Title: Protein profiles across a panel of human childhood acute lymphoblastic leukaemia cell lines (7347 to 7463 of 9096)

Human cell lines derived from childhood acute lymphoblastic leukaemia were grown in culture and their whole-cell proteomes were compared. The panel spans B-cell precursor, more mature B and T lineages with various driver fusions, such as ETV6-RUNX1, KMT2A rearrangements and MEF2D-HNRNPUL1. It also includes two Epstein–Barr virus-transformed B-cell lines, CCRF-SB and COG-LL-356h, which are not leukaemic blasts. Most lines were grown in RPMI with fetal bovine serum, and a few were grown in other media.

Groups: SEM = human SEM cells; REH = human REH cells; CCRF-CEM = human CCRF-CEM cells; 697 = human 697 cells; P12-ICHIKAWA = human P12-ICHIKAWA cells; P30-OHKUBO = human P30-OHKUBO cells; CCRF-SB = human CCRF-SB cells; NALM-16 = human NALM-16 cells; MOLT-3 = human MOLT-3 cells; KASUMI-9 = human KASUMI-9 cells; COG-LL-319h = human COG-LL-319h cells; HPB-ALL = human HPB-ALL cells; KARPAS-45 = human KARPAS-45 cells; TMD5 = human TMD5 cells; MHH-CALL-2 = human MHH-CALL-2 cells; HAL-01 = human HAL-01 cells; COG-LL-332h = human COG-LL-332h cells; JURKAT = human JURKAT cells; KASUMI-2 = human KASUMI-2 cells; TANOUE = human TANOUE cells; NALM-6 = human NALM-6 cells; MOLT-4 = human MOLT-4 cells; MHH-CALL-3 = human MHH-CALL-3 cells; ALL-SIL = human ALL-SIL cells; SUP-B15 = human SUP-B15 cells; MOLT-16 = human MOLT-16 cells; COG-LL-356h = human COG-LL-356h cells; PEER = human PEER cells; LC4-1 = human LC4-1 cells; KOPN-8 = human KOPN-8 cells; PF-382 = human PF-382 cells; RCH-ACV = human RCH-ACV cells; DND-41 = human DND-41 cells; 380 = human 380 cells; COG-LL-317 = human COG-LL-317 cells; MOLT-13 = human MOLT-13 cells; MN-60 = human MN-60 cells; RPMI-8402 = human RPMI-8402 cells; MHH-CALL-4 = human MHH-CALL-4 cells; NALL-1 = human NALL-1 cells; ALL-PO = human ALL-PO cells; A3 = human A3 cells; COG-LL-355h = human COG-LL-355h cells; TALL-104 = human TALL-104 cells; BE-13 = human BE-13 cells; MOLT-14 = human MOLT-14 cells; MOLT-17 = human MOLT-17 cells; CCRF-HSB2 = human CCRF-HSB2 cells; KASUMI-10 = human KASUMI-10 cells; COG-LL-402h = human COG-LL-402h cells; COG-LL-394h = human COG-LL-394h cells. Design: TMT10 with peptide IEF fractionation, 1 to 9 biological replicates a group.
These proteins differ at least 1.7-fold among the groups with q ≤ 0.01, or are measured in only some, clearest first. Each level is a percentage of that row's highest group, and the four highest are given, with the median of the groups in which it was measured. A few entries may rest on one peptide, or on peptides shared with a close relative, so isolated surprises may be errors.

  PMAIP1 – Phorbol-12-myristate-13-acetate-induced protein 1; MHH-CALL-3 (100), HPB-ALL (99), KARPAS-45 (98), MHH-CALL-2 (97), median of 51 (71)
  HNRNPH1 – Heterogeneous nuclear ribonucleoprotein H; TANOUE (100), COG-LL-319h (98), DND-41 (97), COG-LL-332h (95), median of 51 (80)
  BET1L – BET1-like protein; PEER (100), MOLT-4 (99), MOLT-16 (99), CCRF-SB (93), median of 51 (76)
  ZSWIM7 – Zinc finger SWIM domain-containing protein 7; NALM-16 (100), MOLT-13 (98), PEER (96), MOLT-14 (94), median of 51 (73)
  DCAF5 – DDB1- and CUL4-associated factor 5; COG-LL-402h (100), HPB-ALL (90), TALL-104 (90), MOLT-17 (86), median of 51 (64)
  PHKA2 – Phosphorylase b kinase regulatory subunit alpha, liver isoform; KASUMI-10 (100), COG-LL-394h (96), COG-LL-355h (95), NALM-16 (87), median of 51 (69)
  STON2 – stonin 2; PEER (100), JURKAT (53), MOLT-4 (52), COG-LL-394h (38), median of 16 (20)
  TTF2 – Transcription termination factor 2; NALM-6 (100), 380 (97), SEM (92), COG-LL-319h (91), median of 51 (69)
  UBQLN1 – ubiquilin 1; KARPAS-45 (100), RPMI-8402 (99), JURKAT (87), CCRF-CEM (74), median of 51 (54)
  RRAGA – Ras-related GTP-binding protein A; COG-LL-394h (100), COG-LL-355h (81), TALL-104 (80), BE-13 (73), median of 51 (52)
  DAXX – Death domain-associated protein 6; PEER (100), HPB-ALL (100), CCRF-HSB2 (99), ALL-SIL (98), median of 51 (79)
  SPAG7 – Sperm-associated antigen 7; NALM-16 (100), P30-OHKUBO (99), LC4-1 (94), 697 (93), median of 51 (78)
  KLHL42 – Kelch-like protein 42; HPB-ALL (100), JURKAT (96), HAL-01 (80), P30-OHKUBO (78), median of 51 (61)
  C2orf74 – chromosome 2 open reading frame 74; SEM (100), PF-382 (84), NALM-16 (79), PEER (76), median of 32 (51)
  ZMPSTE24 – CAAX prenyl protease 1 homolog; BE-13 (100), ALL-PO (96), MOLT-13 (92), HPB-ALL (88), median of 51 (74)
  HINT3 – Adenosine 5'-monophosphoramidase HINT3; COG-LL-355h (100), BE-13 (97), MN-60 (95), ALL-SIL (95), median of 51 (73)
  ZNF875 – Zinc finger protein 875; COG-LL-317 (100), COG-LL-332h (89), MOLT-13 (87), RPMI-8402 (76), median of 42 (41)
  LRRC59 – Leucine-rich repeat-containing protein 59; TANOUE (100), MN-60 (96), A3 (89), ALL-SIL (88), median of 51 (69)
  PAQR7 – Membrane progestin receptor alpha; TANOUE (100), 380 (84), TMD5 (79), COG-LL-317 (75), median of 47 (36)
  KYAT1 – Kynurenine--oxoglutarate transaminase 1; 380 (100), MHH-CALL-3 (76), SEM (75), ALL-PO (72), median of 51 (56)
  ZCCHC17 – zinc finger CCHC-type containing 17; ALL-PO (100), TALL-104 (84), REH (82), TANOUE (78), median of 51 (64)
  CHMP3 – Charged multivesicular body protein 3; KASUMI-10 (100), KOPN-8 (82), TANOUE (73), CCRF-CEM (70), median of 51 (49)
  UBE2R2 – Ubiquitin-conjugating enzyme E2 R2; JURKAT (100), ALL-SIL (97), PF-382 (92), BE-13 (87), median of 51 (66)
  CCNI – Cyclin-I; BE-13 (100), RPMI-8402 (90), DND-41 (75), PEER (63), median of 51 (45)
  POFUT1 – GDP-fucose protein O-fucosyltransferase 1; ALL-PO (100), MOLT-4 (99), CCRF-CEM (96), TANOUE (91), median of 51 (75)
  ABCB4 – ATP binding cassette subfamily B member 4; KOPN-8 (100), RCH-ACV (61), COG-LL-356h (46), KASUMI-10 (40), median of 8 (26)
  YLPM1 – YLP motif containing 1; NALL-1 (100), COG-LL-355h (82), TANOUE (79), COG-LL-394h (74), median of 40 (51)
  DDR1 – Epithelial discoidin domain-containing receptor 1; COG-LL-402h (100), 380 (96), COG-LL-356h (83), TMD5 (76), median of 41 (51)
  TSFM – Elongation factor Ts, mitochondrial; MN-60 (100), NALM-6 (85), 697 (83), TANOUE (82), median of 51 (66)
  INPP5E – Phosphatidylinositol polyphosphate 5-phosphatase type IV; CCRF-HSB2 (100), COG-LL-355h (84), ALL-SIL (82), LC4-1 (79), median of 51 (63)
  TYW5 – tRNA wybutosine-synthesizing protein 5; COG-LL-356h (100), CCRF-SB (92), TALL-104 (86), MN-60 (83), median of 51 (65)
  MRPS2 – Small ribosomal subunit protein uS2m; 697 (100), CCRF-SB (97), COG-LL-356h (91), KASUMI-10 (87), median of 51 (73)
  SPCS3 – Signal peptidase complex subunit 3; TALL-104 (100), KASUMI-10 (84), COG-LL-356h (79), TANOUE (78), median of 51 (58)
  SREBF2 – Sterol regulatory element-binding protein 2; SEM (100), ALL-PO (95), P12-ICHIKAWA (94), 697 (93), median of 51 (73)
  B3GAT3 – Galactosylgalactosylxylosylprotein 3-beta-glucuronosyltransferase 3; TALL-104 (100), KASUMI-10 (80), MOLT-13 (66), COG-LL-332h (66), median of 51 (52)
  TFAP4 – transcription factor AP-4; MHH-CALL-2 (100), COG-LL-402h (97), COG-LL-355h (90), RCH-ACV (87), median of 33 (49)
  ACTMAP – Actin maturation protease; COG-LL-394h (100), NALL-1 (81), COG-LL-356h (81), KOPN-8 (79), median of 51 (62)
  SAMD8 – sterile alpha motif domain containing 8; COG-LL-356h (100), JURKAT (97), CCRF-SB (89), TANOUE (86), median of 51 (56)
  OSGEPL1 – tRNA N6-adenosine threonylcarbamoyltransferase, mitochondrial; ALL-PO (100), SEM (98), KASUMI-9 (93), KASUMI-10 (93), median of 51 (67)
  ADAT2 – tRNA-specific adenosine deaminase 2; LC4-1 (100), MHH-CALL-2 (99), HPB-ALL (99), MN-60 (98), median of 51 (76)
  ETAA1 – Ewing's tumor-associated antigen 1; NALM-16 (100), SEM (96), MOLT-3 (93), MHH-CALL-3 (91), median of 51 (76)
  NRDC – Nardilysin; MOLT-17 (100), BE-13 (99), KARPAS-45 (98), 697 (93), median of 51 (77)
  SIRT1 – NAD-dependent protein deacetylase sirtuin-1; HPB-ALL (100), KARPAS-45 (87), TANOUE (87), JURKAT (86), median of 51 (69)
  CAPZB – F-actin-capping protein subunit beta; COG-LL-402h (100), REH (68), KASUMI-2 (50), COG-LL-319h (37), median of 30 (21)
  EXOSC6 – Exosome complex component MTR3; 697 (100), KARPAS-45 (99), MOLT-14 (98), MOLT-3 (94), median of 51 (74)
  MMADHC – Cobalamin trafficking protein CblD; JURKAT (100), MOLT-16 (94), A3 (86), MOLT-17 (80), median of 51 (58)
  ANKHD1-EIF4EBP3 – ANKHD1-EIF4EBP3 readthrough; HPB-ALL (100), CCRF-HSB2 (92), COG-LL-394h (87), MOLT-4 (86), median of 51 (74)
  C9orf85 – Uncharacterized protein C9orf85; MHH-CALL-3 (100), TANOUE (99), MOLT-4 (98), NALM-6 (93), median of 51 (76)
  TSHZ3 – Teashirt homolog 3; HPB-ALL (100), RCH-ACV (87), REH (82), DND-41 (69), median of 41 (27)
  RPLP2 – Large ribosomal subunit protein P2; MN-60 (100), MOLT-16 (87), TANOUE (84), COG-LL-356h (84), median of 51 (67)
  TM9SF2 – Transmembrane 9 superfamily member 2; KASUMI-10 (100), TALL-104 (98), PEER (90), COG-LL-332h (87), median of 51 (67)
  RNF220 – ring finger protein 220; DND-41 (100), MN-60 (88), ALL-PO (86), SEM (82), median of 51 (61)
  ZNF830 – Zinc finger protein 830; RPMI-8402 (100), MOLT-14 (98), MOLT-3 (98), PEER (96), median of 51 (76)
  RBIS – Ribosomal biogenesis factor; SEM (100), HPB-ALL (91), P12-ICHIKAWA (90), JURKAT (73), median of 51 (54)
  PER2 – Period circadian protein homolog 2; KOPN-8 (100), 380 (98), KARPAS-45 (95), COG-LL-394h (93), median of 51 (72)
  ASH1L – Histone-lysine N-methyltransferase ASH1L; TANOUE (100), REH (96), 697 (93), TMD5 (91), median of 51 (72)
  SC5D – Lathosterol oxidase; COG-LL-356h (100), CCRF-HSB2 (97), PEER (97), HAL-01 (89), median of 50 (66)
  MCFD2 – Multiple coagulation factor deficiency protein 2; ALL-PO (100), SEM (99), REH (89), RPMI-8402 (86), median of 51 (69)
  SREK1 – Splicing regulatory glutamine/lysine-rich protein 1; HPB-ALL (100), NALL-1 (95), MHH-CALL-4 (93), MHH-CALL-2 (92), median of 51 (78)
  IDNK – Probable gluconokinase; TALL-104 (100), MHH-CALL-3 (92), COG-LL-402h (91), KASUMI-10 (79), median of 51 (42)
  FIGNL1 – Fidgetin-like protein 1; RPMI-8402 (100), PEER (100), HPB-ALL (98), P12-ICHIKAWA (97), median of 51 (73)
  PPP6R2 – Serine/threonine-protein phosphatase 6 regulatory subunit 2; TALL-104 (100), COG-LL-332h (94), COG-LL-355h (92), ALL-PO (91), median of 51 (73)
  PSD2 – PH and SEC7 domain-containing protein 2; ALL-PO (100), KASUMI-10 (88), HPB-ALL (38), P12-ICHIKAWA (37), median of 23 (19)
  MBD6 – Methyl-CpG-binding domain protein 6; MHH-CALL-3 (100), ALL-PO (98), NALL-1 (89), HPB-ALL (88), median of 51 (75)
  LENG1 – Leukocyte receptor cluster member 1; JURKAT (100), KARPAS-45 (97), CCRF-CEM (93), PEER (86), median of 51 (70)
  UMPS – Uridine 5'-monophosphate synthase; MOLT-13 (100), MOLT-4 (98), MOLT-14 (97), COG-LL-394h (92), median of 51 (83)
  ZNF579 – Zinc finger protein 579; TMD5 (100), MHH-CALL-4 (95), NALL-1 (94), ALL-PO (93), median of 51 (71)
  ZNF544 – Zinc finger protein 544; NALL-1 (100), COG-LL-394h (92), P12-ICHIKAWA (86), KASUMI-9 (83), median of 51 (61)
  TNKS2 – Poly [ADP-ribose] polymerase tankyrase-2; KARPAS-45 (100), 697 (92), A3 (87), MOLT-3 (85), median of 51 (62)
  TTC31 – Tetratricopeptide repeat protein 31; A3 (100), REH (94), PEER (90), MOLT-3 (87), median of 51 (64)
  NDUFA9 – NADH dehydrogenase [ubiquinone] 1 alpha subcomplex subunit 9, mitochondrial; MOLT-13 (100), MHH-CALL-4 (99), COG-LL-355h (94), COG-LL-402h (93), median of 51 (75)
  ZMYM6 – Zinc finger MYM-type protein 6; 380 (100), NALM-16 (99), COG-LL-402h (97), BE-13 (96), median of 51 (79)
  ITPKC – Inositol-trisphosphate 3-kinase C; CCRF-SB (100), DND-41 (99), KARPAS-45 (97), MN-60 (96), median of 51 (74)
  TCF25 – Ribosome quality control complex subunit TCF25; MOLT-14 (100), KASUMI-10 (90), A3 (89), 697 (89), median of 51 (66)
  VDAC3 – Non-selective voltage-gated ion channel VDAC3; TALL-104 (100), ALL-SIL (90), MOLT-3 (88), KASUMI-10 (86), median of 51 (66)
  YRDC – Threonylcarbamoyl-AMP synthase; JURKAT (100), TANOUE (86), A3 (81), HPB-ALL (72), median of 51 (51)
  CDC45 – Cell division control protein 45 homolog; PEER (100), MOLT-14 (100), HPB-ALL (97), MOLT-4 (91), median of 51 (71)
  PTDSS1 – Phosphatidylserine synthase 1; HPB-ALL (100), ALL-SIL (82), COG-LL-394h (72), KASUMI-10 (67), median of 51 (53)
  ZNF638 – Zinc finger protein 638; COG-LL-402h (100), REH (88), KASUMI-9 (85), RCH-ACV (85), median of 51 (71)
  UTP15 – U3 small nucleolar RNA-associated protein 15 homolog; MN-60 (100), TANOUE (92), 697 (92), ALL-PO (87), median of 51 (71)
  MRPL42 – mitochondrial ribosomal protein L42; MN-60 (100), MHH-CALL-4 (89), ALL-PO (86), COG-LL-356h (85), median of 51 (69)
  MRPS18A – Large ribosomal subunit protein mL66; MN-60 (100), ALL-PO (86), CCRF-SB (85), KASUMI-10 (84), median of 51 (69)
  SPTBN1 – Spectrin beta chain, non-erythrocytic 1; COG-LL-319h (100), MOLT-13 (87), MOLT-14 (66), RPMI-8402 (62), median of 51 (28)
  RPL13 – Large ribosomal subunit protein eL13; MN-60 (100), COG-LL-356h (92), 697 (90), CCRF-SB (89), median of 51 (69)
  OSGIN2 – Oxidative stress-induced growth inhibitor 2; KASUMI-2 (100), JURKAT (86), HPB-ALL (83), TANOUE (55), median of 34 (37)
  RNASEH2B – Ribonuclease H2 subunit B; A3 (100), HPB-ALL (97), BE-13 (92), COG-LL-332h (92), median of 50 (72)
  DUSP14 – Dual specificity protein phosphatase 14; NALM-6 (100), NALL-1 (97), KASUMI-2 (97), TMD5 (97), median of 51 (69)
  ATP6V0A2 – V-type proton ATPase 116 kDa subunit a 2; KASUMI-10 (100), COG-LL-317 (98), COG-LL-355h (98), KARPAS-45 (91), median of 51 (76)
  RAB33B – Ras-related protein Rab-33B; PEER (100), COG-LL-355h (96), TALL-104 (88), BE-13 (83), median of 51 (65)
  ZNF775 – Zinc finger protein 775; MOLT-3 (100), MOLT-4 (68), TANOUE (64), COG-LL-356h (59), median of 51 (42)
  ZC3H3 – Zinc finger CCCH domain-containing protein 3; ALL-SIL (100), HPB-ALL (84), RCH-ACV (83), 380 (77), median of 51 (64)
  FIS1 – Mitochondrial fission 1 protein; KASUMI-2 (100), TALL-104 (95), KASUMI-10 (88), MN-60 (86), median of 51 (65)
  IFITM2 – interferon induced transmembrane protein 2; TALL-104 (100), RCH-ACV (77), SEM (69), NALM-6 (68), median of 51 (46)
  TCP11L2 – T-complex protein 11-like protein 2; MHH-CALL-4 (100), TMD5 (62), KASUMI-2 (61), NALM-16 (57), median of 51 (30)
  SPICE1 – Spindle and centriole-associated protein 1; PEER (100), LC4-1 (92), CCRF-CEM (91), 380 (89), median of 51 (73)
  MFSD8 – major facilitator superfamily domain containing 8; TALL-104 (100), COG-LL-355h (79), MHH-CALL-4 (65), PEER (63), median of 51 (45)
  C11orf98 – Uncharacterized protein C11orf98; HPB-ALL (100), MN-60 (93), TANOUE (82), TALL-104 (81), median of 51 (69)
  SIRT5 – NAD-dependent protein deacylase sirtuin-5, mitochondrial; LC4-1 (100), MOLT-14 (100), TMD5 (95), MHH-CALL-4 (89), median of 51 (71)
  FUNDC1 – FUN14 domain-containing protein 1; KASUMI-10 (100), TANOUE (81), MHH-CALL-2 (75), NALM-16 (75), median of 51 (54)
  MLLT1 – Protein ENL; RPMI-8402 (100), ALL-PO (95), TMD5 (81), PF-382 (78), median of 51 (72)
  FOXRED1 – FAD-dependent oxidoreductase domain-containing protein 1; KASUMI-9 (100), COG-LL-356h (98), LC4-1 (88), TANOUE (87), median of 51 (72)
  EPM2A – Laforin; MN-60 (100), COG-LL-394h (84), COG-LL-355h (83), MOLT-4 (71), median of 51 (55)
  ZC3H14 – Zinc finger CCCH domain-containing protein 14; A3 (100), JURKAT (95), REH (93), MOLT-14 (88), median of 51 (63)
  NSUN4 – 5-cytosine rRNA methyltransferase NSUN4; MN-60 (100), COG-LL-356h (86), TANOUE (81), KASUMI-10 (79), median of 51 (65)
  TESK1 – Dual specificity testis-specific protein kinase 1; TALL-104 (100), NALM-16 (97), DND-41 (86), SUP-B15 (84), median of 51 (62)
  CDAN1 – codanin 1; KASUMI-2 (100), PEER (96), CCRF-CEM (86), REH (86), median of 51 (62)
  FAM204A – Protein FAM204A; HPB-ALL (100), JURKAT (96), REH (95), A3 (94), median of 51 (75)
  SFXN4 – Sideroflexin-4; TANOUE (100), HAL-01 (88), PEER (88), KASUMI-10 (86), median of 51 (66)
  SMPD1 – Sphingomyelin phosphodiesterase; TALL-104 (100), COG-LL-317 (75), COG-LL-355h (41), CCRF-CEM (41), median of 39 (24)
  SLC39A13 – solute carrier family 39 member 13; RPMI-8402 (100), COG-LL-355h (96), TMD5 (79), SEM (78), median of 44 (45)
  TXNDC17 – Thioredoxin domain-containing protein 17; TANOUE (100), A3 (97), JURKAT (96), COG-LL-356h (94), median of 51 (76)
  POGZ – Pogo transposable element with ZNF domain; MOLT-14 (100), MHH-CALL-4 (96), MOLT-13 (96), MN-60 (94), median of 51 (81)
  ATOX1 – Copper transport protein ATOX1; COG-LL-356h (100), CCRF-SB (97), HPB-ALL (86), MN-60 (85), median of 51 (64)
  RFT1 – RFT1 homolog; COG-LL-356h (100), A3 (99), RPMI-8402 (93), BE-13 (92), median of 51 (70)
  TELO2 – Telomere length regulation protein TEL2 homolog; A3 (100), MOLT-4 (96), P12-ICHIKAWA (95), MOLT-3 (94), median of 51 (74)
  BOD1 – Biorientation of chromosomes in cell division protein 1; 380 (100), DND-41 (94), COG-LL-355h (91), 697 (91), median of 51 (67)
  WDR75 – WD repeat-containing protein 75; MN-60 (100), 697 (86), TANOUE (86), ALL-PO (84), median of 51 (69)